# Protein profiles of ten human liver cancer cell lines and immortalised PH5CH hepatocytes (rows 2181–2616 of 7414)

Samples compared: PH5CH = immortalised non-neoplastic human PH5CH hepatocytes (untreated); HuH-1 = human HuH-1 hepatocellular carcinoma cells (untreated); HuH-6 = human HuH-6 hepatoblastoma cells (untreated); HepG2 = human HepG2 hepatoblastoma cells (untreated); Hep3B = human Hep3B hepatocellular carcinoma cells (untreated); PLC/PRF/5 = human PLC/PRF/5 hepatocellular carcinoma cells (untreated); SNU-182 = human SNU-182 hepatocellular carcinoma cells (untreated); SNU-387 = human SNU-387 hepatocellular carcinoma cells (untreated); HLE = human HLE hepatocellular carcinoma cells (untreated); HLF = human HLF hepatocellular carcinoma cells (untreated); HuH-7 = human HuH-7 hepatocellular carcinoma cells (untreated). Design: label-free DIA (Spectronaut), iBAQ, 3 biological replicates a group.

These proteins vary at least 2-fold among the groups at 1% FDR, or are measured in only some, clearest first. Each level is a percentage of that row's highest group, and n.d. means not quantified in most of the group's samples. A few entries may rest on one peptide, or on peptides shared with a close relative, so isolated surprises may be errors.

gene,PH5CH,HuH-1,HuH-6,HepG2,Hep3B,PLC/PRF/5,SNU-182,SNU-387,HLE,HLF,HuH-7
GSTO1,30,67,91,58,79,57,29,91,59,53,100
WNK1,42,56,41,20,100,53,21,49,67,70,46
POLD3,54,32,44,21,23,38,21,88,100,72,32
ABCB8,41,83,100,58,54,60,17,85,39,37,60
TWF2,54,25,100,82,31,74,62,49,81,93,40
FN3K,9,60,32,100,25,26,28,11,27,12,24
DHODH,59,77,45,100,44,63,20,17,44,55,41
EML3,79,44,26,46,52,88,61,92,94,100,21
DCAF1,34,100,73,96,26,34,25,17,53,45,31
ATRN,24,15,48,100,48,27,30,29,40,34,98
SPRYD7,46,24,32,38,7,59,38,100,75,71,28
PTMA,95,22,16,21,34,11,29,100,43,41,31
GPD2,44,37,39,n.d.,30,50,74,100,19,28,40
SLC1A4,9,22,20,92,38,18,10,100,18,44,57
PIAS4,13,85,2,5,87,100,2,4,30,54,8
LSM11,48,43,60,18,29,50,100,5,23,11,n.d.
PTOV1,37,13,18,100,15,9,20,6,17,20,14
LRP10,9,40,6,20,7,100,8,67,35,49,43
CREG1,10,100,46,14,9,30,18,8,5,6,10
HMGCL,22,49,100,76,62,71,62,74,40,42,51
EPM2AIP1,31,54,22,67,42,30,100,18,92,74,14
ARPC5,37,24,23,20,40,17,39,100,31,32,34
FBXO28,100,31,41,26,45,19,14,25,65,82,29
GNAI3,26,32,34,28,31,27,35,100,46,46,30
TM7SF2,29,36,32,65,100,86,24,n.d.,n.d.,n.d.,19
M6PR,47,11,54,42,44,89,24,60,100,58,37
PHETA1,7,64,52,86,78,72,5,n.d.,4,5,100
RMND1,15,33,28,100,23,51,61,27,10,19,26
PRKAR2B,1,n.d.,33,n.d.,n.d.,n.d.,100,n.d.,52,68,n.d.
PDK1,20,31,91,100,18,97,75,65,19,23,41
PURA,40,44,17,32,22,23,66,79,100,64,20
TMED1,100,19,31,82,90,54,85,41,33,39,66
COX7A2L,60,67,100,94,27,53,39,16,56,49,26
HFE,8,25,n.d.,n.d.,2,50,n.d.,100,15,41,n.d.
TAB3,10,21,12,24,28,27,93,24,16,12,100
CPE,n.d.,n.d.,46,73,n.d.,3,34,100,n.d.,n.d.,4
CAPN5,11,100,2,1,n.d.,8,20,37,37,30,14
CAMK1D,26,22,19,17,14,n.d.,16,100,17,20,19
ASAP1,94,40,43,33,44,17,100,81,42,39,42
DTD1,94,18,100,93,30,35,71,87,68,49,43
RHOD,25,n.d.,17,n.d.,22,27,7,75,n.d.,n.d.,100
ECI1,30,56,25,100,62,45,36,44,21,28,38
TMEM120A,16,53,100,70,34,73,14,64,10,10,6
TMEM87A,42,63,59,79,71,100,56,35,17,14,79
THOP1,56,100,31,72,89,54,26,74,50,42,62
ABT1,45,68,79,100,50,73,45,18,59,56,37
SULF2,10,n.d.,35,65,n.d.,n.d.,30,100,n.d.,n.d.,26
CALR,61,23,34,54,72,88,56,90,52,46,100
CTNNB1,24,29,94,100,38,25,45,26,7,21,16
EFNB2,3,n.d.,46,n.d.,14,15,100,26,16,n.d.,n.d.
KHK,n.d.,100,3,56,10,40,n.d.,n.d.,n.d.,n.d.,n.d.
TTC39C,18,25,22,11,70,100,26,43,2,n.d.,9
MAP7D3,100,26,24,23,29,14,66,72,46,31,37
NUP50,56,50,84,44,93,47,21,26,41,35,100
AACS,37,27,46,44,32,100,47,29,4,16,10
NTAN1,42,n.d.,31,100,35,25,17,38,33,60,6
EXOSC10,60,100,64,91,66,49,61,24,75,75,69
CTBS,n.d.,n.d.,12,25,n.d.,36,74,100,6,6,n.d.
CCNH,56,87,55,59,67,50,50,13,88,100,49
PACS1,34,27,26,26,100,26,64,45,44,40,60
CFDP1,86,26,21,92,38,22,64,84,56,71,100
GGACT,n.d.,n.d.,29,5,9,7,6,100,52,50,n.d.
LMAN1,26,38,36,100,39,100,74,49,29,29,75
SRM,42,100,64,53,21,92,57,60,61,51,56
YAE1,99,5,10,<1,11,3,12,75,9,100,13
SMIM20,33,72,59,53,88,47,35,11,51,60,100
UFC1,36,70,44,26,80,100,37,57,48,57,29
EPB41,18,100,81,91,48,44,27,47,14,21,53
MYORG,n.d.,17,42,89,100,63,14,11,7,4,42
ZFHX4,100,n.d.,6,n.d.,2,4,1,n.d.,9,18,n.d.
MEF2D,55,34,29,17,49,65,35,100,63,70,43
ASAP2,15,3,n.d.,9,5,3,37,100,2,12,2
PTCD1,40,55,100,83,41,69,24,17,30,24,42
DNPEP,22,47,27,63,16,23,19,100,22,35,16
CTSA,23,41,49,64,34,100,17,35,21,32,27
FERMT3,17,8,10,20,29,3,32,100,19,11,26
TSC22D4,92,16,11,20,25,38,78,100,22,30,32
CACYBP,100,46,63,47,99,86,25,60,77,87,50
CTTNBP2NL,100,20,51,24,25,22,88,87,91,91,28
CEBPZ,38,86,100,91,26,93,95,17,54,74,32
RIDA,25,100,17,17,30,19,24,10,20,12,56
CTIF,87,19,42,68,18,n.d.,100,74,74,84,25
ATP6AP1,51,81,100,44,17,74,59,75,78,73,33
ENAH,48,30,40,24,100,25,100,53,33,32,87
DSCC1,70,100,82,25,31,73,12,20,67,95,91
CCNB2,100,46,77,11,72,13,17,20,40,30,35
IGFBP1,n.d.,n.d.,n.d.,6,n.d.,100,n.d.,n.d.,n.d.,n.d.,n.d.
TMEM256,20,100,47,71,38,82,33,37,47,56,69
ADK,63,85,46,100,26,62,20,49,73,90,21
PEX11B,25,69,27,66,39,86,100,78,61,52,13
JAM3,n.d.,n.d.,10,4,n.d.,n.d.,n.d.,n.d.,96,100,n.d.
SLC23A2,10,n.d.,54,100,13,3,27,10,4,4,4
MTHFR,6,8,26,5,30,100,13,5,10,34,12
MCM10,100,43,25,36,31,51,10,28,86,74,43
SLC7A6,100,54,96,82,75,52,49,19,32,33,60
SDF2,48,46,85,75,100,40,16,42,27,23,84
ARHGAP27,6,23,21,31,8,100,6,n.d.,n.d.,n.d.,n.d.
GMPR2,23,37,78,100,38,16,20,19,14,18,54
CUTA,33,3,2,3,21,3,6,100,32,4,5
LAMB1,41,32,100,36,36,32,52,19,54,50,60
PSME4,28,47,100,51,43,60,55,22,29,31,55
NAGPA,30,18,60,100,57,35,2,5,31,28,37
TDRP,30,55,93,66,100,28,16,n.d.,26,28,70
HLA-G,n.d.,31,n.d.,2,n.d.,n.d.,9,100,45,64,7
GUCY2C,n.d.,n.d.,n.d.,n.d.,2,100,n.d.,n.d.,n.d.,n.d.,6
MGAT1,39,49,100,74,37,19,35,89,31,38,73
SARS2,25,69,43,65,100,57,48,17,38,55,72
CMAS,24,56,74,61,24,100,39,56,47,50,27
MTMR12,50,21,31,100,67,20,71,67,29,23,19
NIPSNAP3A,17,38,36,27,30,21,100,98,9,22,22
FZD5,n.d.,2,4,44,100,11,n.d.,n.d.,n.d.,n.d.,88
GRWD1,61,93,66,72,72,90,71,24,100,92,57
DTD2,7,5,n.d.,56,31,6,29,4,13,8,100
MAP9,5,n.d.,5,n.d.,n.d.,29,100,n.d.,47,39,n.d.
LENG9,20,100,n.d.,8,21,47,28,39,n.d.,n.d.,n.d.
PLXND1,50,8,58,46,46,12,100,17,n.d.,n.d.,51
SLC35B2,41,27,25,31,44,72,28,100,40,42,24
POTEI,51,25,38,24,54,26,66,100,42,37,34
SPINT2,2,n.d.,100,4,n.d.,80,19,17,n.d.,9,n.d.
TRIO,100,16,32,25,33,8,59,100,58,71,15
VASP,39,44,22,41,72,71,89,60,77,100,63
LNPK,21,16,17,34,22,15,26,100,23,26,43
TRIM26,56,54,35,45,100,92,18,37,60,56,41
UCHL3,39,33,38,39,36,48,62,67,23,26,100
SPATA20,13,28,53,100,39,11,41,90,24,25,67
EFR3A,37,34,27,40,21,28,70,100,32,25,28
FAM241B,100,67,98,14,45,69,73,n.d.,49,51,60
TWNK,79,86,87,100,28,51,40,9,35,41,34
EDC3,38,80,100,63,65,85,52,26,38,35,70
ACSL1,16,85,82,100,8,8,12,60,25,1,33
CDKN2AIP,84,62,42,88,71,29,21,61,100,96,51
RRBP1,25,30,58,100,37,32,38,71,25,34,91
WDR54,16,n.d.,n.d.,n.d.,n.d.,9,58,16,100,98,n.d.
LRRN4,n.d.,n.d.,2,n.d.,n.d.,n.d.,100,n.d.,n.d.,n.d.,n.d.
NCS1,100,22,12,9,63,6,51,62,81,66,26
FRMD6,100,18,n.d.,8,18,n.d.,96,72,84,82,15
SYVN1,25,31,10,72,57,100,34,37,19,17,28
SLX4IP,10,100,12,14,1,3,1,<1,4,3,11
ZC3HAV1,49,100,64,47,27,63,35,60,50,52,50
TMEM97,32,37,63,32,100,31,15,20,25,26,89
SUMF2,26,41,60,22,86,89,55,100,61,82,40
ATP13A1,34,42,38,68,76,64,66,44,22,24,100
KYAT1,29,100,48,53,37,54,46,47,9,23,78
MEA1,100,8,8,3,33,2,6,89,90,17,21
ARPC3,43,36,37,30,51,28,60,100,32,30,44
MYO1F,32,52,35,19,43,100,10,18,25,24,39
C5orf24,56,46,15,79,34,22,81,95,100,96,30
ME3,30,48,42,13,12,26,19,100,69,53,32
CCDC9B,72,n.d.,4,3,27,5,5,100,8,20,n.d.
PTBP3,38,52,100,36,54,61,35,49,23,26,65
ASAP3,13,n.d.,24,41,n.d.,n.d.,67,100,n.d.,n.d.,55
RIOK2,33,20,43,46,18,23,54,19,66,100,23
ITPK1,57,100,75,51,27,58,28,40,23,24,22
WEE1,10,49,53,52,100,6,5,10,17,11,74
SFXN5,15,51,66,100,18,21,64,16,13,13,55
SSR4,20,46,46,48,36,100,29,30,25,23,31
ACAT1,17,83,23,67,28,100,24,37,70,39,24
RABIF,100,30,26,23,88,56,20,80,62,68,39
ANKRD52,72,94,16,30,40,100,75,34,74,76,95
FIGNL1,100,67,75,14,63,48,25,49,57,66,61
SCARF2,14,10,19,19,13,n.d.,100,52,n.d.,24,10
RIPOR1,96,32,18,25,79,25,38,67,54,61,100
RNF14,27,42,48,n.d.,14,n.d.,37,59,100,73,34
ELP1,29,45,48,89,43,44,33,38,29,31,100
TMEM192,100,46,55,63,52,67,14,13,52,67,73
B9D1,31,39,12,n.d.,n.d.,4,53,n.d.,88,100,27
PPP1R14A,n.d.,5,n.d.,n.d.,n.d.,9,100,n.d.,n.d.,n.d.,n.d.
TNFRSF10B,81,n.d.,37,100,23,37,13,46,82,69,56
DEPTOR,n.d.,100,n.d.,2,n.d.,3,n.d.,n.d.,n.d.,n.d.,n.d.
CDIPT,32,18,23,33,31,26,70,100,32,41,18
CFL2,62,65,8,100,58,68,60,58,94,78,64
MFN1,56,34,72,53,31,19,100,56,33,35,48
ZFHX3,100,95,69,45,6,69,2,42,11,43,85
NIP7,40,100,76,78,42,100,28,10,57,88,49
ATF2,53,42,34,81,95,15,17,50,46,58,100
RAB1B,14,13,20,16,37,24,13,100,14,14,50
ODC1,56,8,18,20,n.d.,100,11,3,32,25,2
ACSL3,25,29,21,53,100,55,39,45,40,41,92
SPHK1,31,7,8,100,59,13,16,15,19,14,34
PDE5A,7,9,6,n.d.,n.d.,9,100,12,1,1,18
ALG2,33,50,44,91,56,84,46,100,28,16,79
SMPD1,28,12,100,26,62,37,95,78,20,25,28
MAGEA9,n.d.,6,n.d.,n.d.,n.d.,n.d.,100,n.d.,n.d.,n.d.,n.d.
PNP,36,80,36,74,100,50,22,14,38,71,97
LZTS3,8,n.d.,3,19,16,4,n.d.,n.d.,n.d.,n.d.,100
DGKQ,21,8,18,26,58,26,100,30,34,35,45
DYNC2I2,32,23,43,3,4,23,13,14,73,100,16
DCK,77,27,28,34,100,46,41,41,80,81,29
CASKIN2,87,40,21,32,100,59,32,74,73,77,71
TBCD,66,49,43,56,11,63,100,67,90,68,23
SRPK1,81,100,61,96,69,80,64,21,80,69,35
DLD,33,56,44,51,29,100,50,54,24,28,43
NOTUM,n.d.,n.d.,n.d.,100,n.d.,n.d.,3,n.d.,n.d.,n.d.,n.d.
SLC4A2,28,61,35,14,15,100,24,13,16,34,42
FREM2,1,n.d.,11,n.d.,100,n.d.,n.d.,n.d.,n.d.,4,<1
PI4K2A,78,38,29,43,25,61,67,100,58,57,48
DSTN,63,27,73,27,22,38,72,82,84,100,47
SGSH,17,10,21,81,27,18,21,100,23,29,26
NAA40,53,27,46,17,75,41,10,13,100,81,27
NEDD4,92,100,54,34,46,63,19,72,96,66,46
TPRN,36,29,64,24,100,36,32,17,11,21,45
PPP3R1,36,14,12,19,30,12,58,100,29,30,30
CEMIP,10,n.d.,45,100,n.d.,10,n.d.,43,5,n.d.,n.d.
TTPAL,20,9,100,30,3,21,10,n.d.,47,32,12
TSNAX,56,47,42,62,80,63,100,41,26,30,45
MVB12A,49,20,32,17,42,24,100,82,61,68,32
PSPC1,35,37,44,43,80,22,24,23,40,30,100
IGF2R,33,31,31,100,46,54,44,61,16,25,31
UBE2K,36,41,36,38,100,39,41,19,62,80,46
KPNA2,76,31,55,21,74,43,26,28,100,69,65
NDE1,89,16,56,39,59,30,21,100,59,50,33
UTP25,58,100,66,72,54,68,60,27,60,54,21
COLGALT1,65,19,43,45,37,62,43,100,42,62,47
EVI5L,100,n.d.,n.d.,8,45,n.d.,100,72,28,26,34
SCAMP2,42,63,82,62,59,57,44,85,21,23,100
LUZP1,55,28,94,30,32,36,95,100,48,50,45
SMCR8,7,7,9,8,6,11,100,41,12,13,5
RHOB,34,17,7,55,52,13,100,33,33,10,27
CDK2,100,53,46,21,69,42,38,27,99,84,67
MLYCD,17,61,33,100,34,56,40,21,10,15,30
YWHAE,94,65,64,47,79,18,56,100,53,75,79
ZWINT,100,25,39,10,36,16,18,35,84,65,30
GAS6,16,n.d.,n.d.,n.d.,n.d.,n.d.,41,100,5,4,n.d.
CAMK2D,23,91,91,63,100,52,23,70,47,42,96
DRG2,49,79,50,61,27,48,52,100,71,76,60
TMEM263,19,14,26,63,60,100,87,93,50,60,77
BET1,34,30,33,39,23,64,100,53,17,16,29
DNM2,97,52,38,50,100,46,64,100,34,35,74
MAGEA1,n.d.,100,n.d.,n.d.,n.d.,n.d.,75,n.d.,5,n.d.,n.d.
ALAD,36,67,58,100,88,38,72,66,16,17,64
SEC23B,30,22,100,21,28,43,33,22,35,36,34
MINPP1,45,21,44,100,44,42,55,38,39,36,46
CENPS,95,100,41,24,10,72,20,20,94,73,51
TKT,44,100,42,36,14,26,24,63,50,29,26
POLR3A,52,39,46,100,46,36,40,13,52,46,33
IGSF8,52,96,64,68,72,100,11,29,18,22,44
RCN2,23,17,42,29,53,32,100,35,19,20,69
DPP9,54,100,36,48,91,66,26,74,31,34,73
CRYZL1,29,13,55,35,39,73,40,33,71,100,26
NDUFV3,6,5,48,100,7,55,9,n.d.,16,30,44
LLPH,42,100,92,81,39,76,42,12,70,87,56
TERF2IP,45,48,23,52,33,23,32,40,30,35,100
PDF,23,16,31,100,33,12,n.d.,n.d.,26,36,40
CHORDC1,39,86,100,53,56,55,47,20,90,59,62
CCDC28A,33,66,8,39,87,10,100,42,10,17,50
RAD1,46,34,36,17,63,25,46,100,29,28,45
ZNF706,57,100,18,15,21,26,8,10,18,25,21
SHC1,48,61,28,23,38,23,25,100,49,59,33
CCDC59,57,85,100,91,53,75,76,17,79,64,50
DERL1,66,100,33,26,37,50,74,41,23,19,43
NCOR1,53,56,37,32,53,17,100,41,50,40,55
CAMSAP2,81,32,41,13,22,43,100,33,39,61,26
ARFGAP3,36,27,38,56,29,77,47,100,46,43,62
RRS1,40,52,41,64,29,100,21,22,87,66,56
SCD5,56,n.d.,2,n.d.,n.d.,n.d.,11,n.d.,100,96,n.d.
ARIH2,31,100,79,36,43,77,35,17,51,47,95
HMMR,71,20,93,22,31,29,25,49,100,87,38
GFPT1,17,40,50,59,21,100,38,35,19,31,62
ABLIM1,41,62,65,49,21,46,55,100,66,71,42
REX1BD,76,21,11,n.d.,39,19,14,100,54,60,58
CCDC102A,70,12,10,16,31,15,61,11,100,60,17
DKK1,14,n.d.,3,18,100,n.d.,30,n.d.,8,n.d.,22
EEF1AKMT2,22,45,36,17,26,83,12,68,100,73,52
AKR7A2,42,53,59,100,47,79,21,100,53,68,51
SLC25A22,30,100,29,38,37,33,34,25,56,62,35
SCRN2,7,52,47,34,4,100,26,82,31,55,30
HIKESHI,26,16,40,43,45,41,41,15,100,83,31
SEL1L,24,34,28,100,66,91,47,30,24,27,57
UTP6,49,73,74,100,49,71,51,20,86,83,44
EPG5,25,12,19,7,20,19,11,33,100,78,12
LAMTOR5,20,n.d.,n.d.,n.d.,3,n.d.,n.d.,100,33,n.d.,n.d.
PNKP,21,42,27,37,100,63,26,49,54,61,56
NOA1,65,48,51,80,100,25,17,17,66,68,41
TRAP1,64,100,88,94,55,61,35,37,61,64,31
ANGPTL3,5,33,n.d.,n.d.,8,n.d.,n.d.,2,<1,n.d.,100
SLC6A11,n.d.,n.d.,9,100,10,n.d.,2,n.d.,n.d.,n.d.,27
CEACAM7,100,8,18,45,18,n.d.,48,69,44,39,57
STK4,100,30,51,63,31,39,42,65,97,98,35
GALNT4,21,18,11,15,7,100,4,10,3,6,15
SPATA33,45,23,68,49,<1,n.d.,13,n.d.,10,100,32
PXN,46,26,72,27,46,18,48,87,62,100,24
MRPS24,48,80,71,100,20,90,55,45,33,41,42
LIPA,48,48,22,100,17,78,27,22,39,52,30
PTS,11,53,66,14,26,88,100,53,20,21,86
RFX5,60,70,6,17,100,72,41,26,62,55,16
GNL3L,59,35,45,30,13,31,18,39,100,60,25
GATAD2A,93,28,53,42,76,25,35,48,32,35,100
DUS2,66,100,62,73,15,52,56,9,42,51,72
POLD2,75,48,50,22,38,48,34,87,100,76,29
ETFA,20,100,48,70,67,44,27,42,28,18,64
PBDC1,45,40,60,36,20,23,100,78,69,41,n.d.
RBSN,28,18,23,9,21,9,58,100,20,14,23
ACTA1,40,14,21,24,34,12,41,100,25,19,21
ZKSCAN1,37,52,n.d.,68,71,36,58,6,8,10,100
ERI1,25,64,42,33,37,26,17,33,100,69,83
APEX1,34,100,37,80,63,38,41,21,58,46,57
ITGB4,35,17,16,5,29,33,100,77,8,18,n.d.
SYTL1,n.d.,n.d.,100,71,6,n.d.,n.d.,n.d.,n.d.,n.d.,n.d.
STK10,100,46,20,29,16,31,93,74,75,85,30
CXADR,40,15,35,67,95,80,31,11,100,44,66
DHDDS,29,38,25,66,17,100,11,43,92,62,56
GGT7,45,44,85,35,43,21,16,100,48,53,62
AURKB,89,64,100,25,75,47,18,18,55,87,82
ASF1A,15,100,25,53,33,39,8,19,14,17,74
MGLL,10,77,n.d.,n.d.,n.d.,4,23,40,19,6,100
IMPACT,12,32,61,18,45,57,97,65,85,100,15
VPS54,8,22,30,56,75,100,26,29,23,21,54
LARS2,34,54,74,100,51,44,40,16,36,26,60
SQLE,42,52,49,57,29,22,28,12,18,10,100
HMBS,28,29,66,65,42,100,44,19,41,52,38
HTRA2,27,41,70,100,57,66,77,49,56,39,17
SULT1C2,6,9,25,61,100,36,9,12,13,8,39
QSOX2,54,49,72,100,28,42,46,38,22,27,50
ALG9,36,53,50,63,12,100,32,40,24,35,30
PKN1,83,31,77,67,96,71,92,65,74,100,18
LMF2,21,14,38,41,31,32,10,100,44,24,51
SEPTIN7,55,27,40,27,59,38,100,100,51,53,40
RAD23A,60,18,25,17,65,20,65,100,41,31,57
HEPH,n.d.,n.d.,100,n.d.,n.d.,n.d.,n.d.,n.d.,2,n.d.,n.d.
MDN1,52,98,92,94,96,54,24,39,85,79,100
CD99L2,34,2,n.d.,n.d.,n.d.,n.d.,24,100,32,n.d.,4
SLC39A4,n.d.,n.d.,91,100,3,n.d.,n.d.,n.d.,n.d.,n.d.,n.d.
NUS1,6,51,30,80,14,100,n.d.,11,62,62,32
EVA1A,23,n.d.,n.d.,39,12,n.d.,40,8,100,63,n.d.
LDHA,53,52,37,61,30,53,38,74,100,91,34
FN3KRP,29,24,4,31,10,28,39,41,100,26,36
TBC1D2B,64,32,33,50,13,44,100,74,61,68,41
HS1BP3,46,44,30,75,25,79,30,14,83,100,30
SCO1,38,55,47,58,58,31,100,25,24,32,31
ZCCHC9,19,54,56,89,100,70,65,19,67,68,42
SLC35A4,65,53,70,n.d.,48,100,79,97,88,98,32
FOXA2,17,13,100,54,49,23,n.d.,n.d.,n.d.,n.d.,81
APMAP,46,32,57,100,28,40,59,95,50,45,44
SMARCC2,48,46,21,26,34,34,36,48,100,73,27
AGXT,n.d.,n.d.,62,100,20,n.d.,3,n.d.,n.d.,n.d.,7
DFFB,30,71,100,89,44,94,69,n.d.,23,13,30
CC2D1A,100,62,56,23,40,53,73,54,46,48,42
CYP51A1,57,39,30,44,39,46,52,36,31,31,100
RAB27B,42,67,13,15,19,26,16,100,11,11,21
CALCOCO1,34,26,21,16,9,39,100,38,56,38,35
PSMF1,63,53,62,100,48,21,62,87,90,83,55
CBX4,27,30,15,89,100,83,67,36,66,44,62
MARK3,97,50,50,19,61,100,91,51,68,59,68
PLA2G15,67,14,57,100,38,67,55,28,27,39,58
FAM50A,48,43,100,23,24,70,30,57,56,75,22
SMARCA2,79,65,76,93,76,26,100,90,38,31,69
PCMT1,40,42,27,36,65,43,81,100,28,33,64
CCNA2,100,37,57,41,65,24,21,13,47,56,64
TBC1D23,41,35,27,27,39,38,44,100,22,16,25
WARS1,38,32,40,78,41,100,90,42,39,35,37
INA,79,n.d.,n.d.,n.d.,n.d.,100,94,n.d.,n.d.,n.d.,6
ABCF1,60,45,44,58,100,87,27,34,48,55,37
PANK1,15,100,56,75,30,13,14,n.d.,6,n.d.,20
KCTD15,16,100,13,25,78,10,53,n.d.,19,n.d.,18
ERI3,33,36,33,28,24,29,68,100,59,59,17
TIGAR,35,32,100,32,32,38,25,17,34,27,22
PLP2,35,34,n.d.,n.d.,n.d.,26,16,100,29,19,n.d.
CCDC88C,n.d.,55,34,30,100,n.d.,3,n.d.,n.d.,n.d.,46
APP,42,21,17,20,100,90,59,17,62,48,75
RIC8A,85,71,66,25,90,29,78,61,84,100,49
LARP4,89,63,100,45,70,54,40,21,78,71,100
LMBRD2,61,17,48,13,40,17,100,73,19,15,59
RAB9A,39,26,82,24,24,68,15,58,100,73,60
GINS3,100,28,24,18,18,7,22,21,98,38,38
CAPZA1,47,26,37,35,42,39,40,100,54,48,39
ABCD3,19,62,59,53,53,100,36,30,20,26,59
ADH4,n.d.,59,n.d.,100,4,80,n.d.,n.d.,n.d.,19,n.d.
TRIOBP,35,19,57,26,38,42,68,100,57,79,48
SH3BGRL,35,22,<1,7,5,26,n.d.,100,26,24,n.d.
ZNF646,23,6,11,19,19,4,100,6,12,22,4
UTP4,52,74,77,100,34,68,46,19,86,82,39
CNN2,56,27,41,28,74,27,76,100,38,45,72
ELF3,4,35,n.d.,n.d.,26,100,n.d.,n.d.,n.d.,n.d.,4
FBXO5,99,37,52,43,100,17,6,33,89,63,26
SMARCC1,49,91,100,92,76,66,83,27,92,78,98
SEPTIN2,52,26,40,34,57,46,78,100,47,61,38
NARS1,37,64,57,65,59,100,39,28,51,48,48
NCAPD2,100,53,54,24,64,41,35,54,74,58,56
CRABP1,2,n.d.,3,n.d.,n.d.,n.d.,100,n.d.,n.d.,n.d.,14
IMUP,20,100,29,n.d.,n.d.,10,51,26,n.d.,n.d.,6
CIT,78,33,76,11,21,46,17,27,100,100,35
WDR41,19,20,50,59,16,41,100,34,74,75,23
FBXO21,29,100,70,55,41,81,63,3,24,66,21
GOLGA3,34,17,72,46,30,68,70,100,45,67,51
PSMG3,88,64,38,55,80,100,64,69,84,95,22
CCPG1,4,23,5,16,5,100,11,44,10,7,16
CENPN,100,32,6,9,32,6,7,26,41,45,20
IFIT5,44,3,8,33,n.d.,46,22,68,51,100,8
AP3S2,43,16,17,25,85,24,23,29,11,12,100
MAK16,35,26,41,100,43,76,14,21,65,69,60
WBP2,39,23,5,11,15,38,42,49,100,52,20
GPD1,n.d.,30,17,100,14,6,n.d.,n.d.,n.d.,n.d.,n.d.
LARP1B,20,66,40,100,23,57,50,3,19,26,35
SRC,24,100,86,85,14,60,25,50,12,7,22
ACTB,53,27,40,27,56,27,71,100,44,39,39
ANTXR1,24,n.d.,9,13,7,11,100,20,25,35,11
MECP2,63,42,15,41,26,38,65,100,41,28,23
MAGED2,37,28,89,24,20,100,75,76,48,28,24
ADSS1,2,n.d.,n.d.,9,n.d.,n.d.,100,n.d.,n.d.,n.d.,n.d.
KIF20A,60,36,62,17,44,25,24,27,100,79,43
PGK2,27,42,15,52,21,63,52,100,40,47,7
ABRAXAS1,24,35,100,43,16,23,5,35,44,49,24
UBASH3B,18,12,13,5,14,6,12,13,100,79,1
IDNK,1,100,33,38,57,60,n.d.,6,n.d.,9,n.d.
FEN1,94,54,48,47,91,59,93,31,64,54,100
WDR45,23,46,16,15,22,100,50,32,23,40,30
MXRA8,n.d.,n.d.,16,11,n.d.,n.d.,100,n.d.,n.d.,n.d.,18
ARHGAP12,78,90,72,93,97,100,13,86,92,96,50
FAM3A,52,75,15,28,35,82,27,100,52,52,24
LEMD2,62,28,40,59,79,96,49,100,63,65,28
STX12,20,20,23,15,12,20,38,100,39,21,36
MPHOSPH10,32,67,60,100,56,74,54,17,59,63,63
SLC18B1,n.d.,74,n.d.,18,76,22,11,n.d.,17,n.d.,100
RPP25,15,78,9,n.d.,n.d.,100,5,6,n.d.,n.d.,11
PTRH2,33,48,22,100,70,84,46,44,59,53,50
ISOC2,18,30,13,100,36,42,55,28,14,14,22
C10orf67,36,13,21,4,n.d.,15,33,100,35,n.d.,n.d.
PEX5,75,11,43,47,100,50,53,33,68,50,77
ARHGEF40,33,47,16,55,32,51,100,80,33,48,45
SBNO1,67,38,78,54,76,82,49,14,100,92,70
SMYD3,100,52,29,35,48,25,42,17,46,41,31
MFSD6,45,2,22,27,44,67,54,100,n.d.,n.d.,41
MTARC1,n.d.,32,44,100,76,6,21,n.d.,n.d.,n.d.,88
PRKACA,35,26,22,28,58,33,40,100,18,27,45
WWC1,10,7,79,8,27,5,6,n.d.,100,70,12
PCYOX1,16,32,42,84,40,100,54,50,19,34,52
SAGE1,2,69,n.d.,n.d.,n.d.,100,n.d.,n.d.,69,59,n.d.
UBE2E1,20,61,53,31,73,86,61,10,100,66,32
ARF1,35,57,100,13,57,52,9,21,10,22,78
RDH10,9,36,14,25,53,100,38,15,13,6,35
RBKS,13,90,100,100,28,18,20,84,19,26,35
LDLR,31,34,21,38,40,32,35,46,44,52,100
RAB10,34,99,82,49,27,100,56,55,54,56,29
WRNIP1,58,39,22,100,45,35,58,75,39,48,31
MGME1,38,30,100,62,23,17,22,7,32,34,34
DLG5,95,35,79,4,38,7,62,100,66,28,56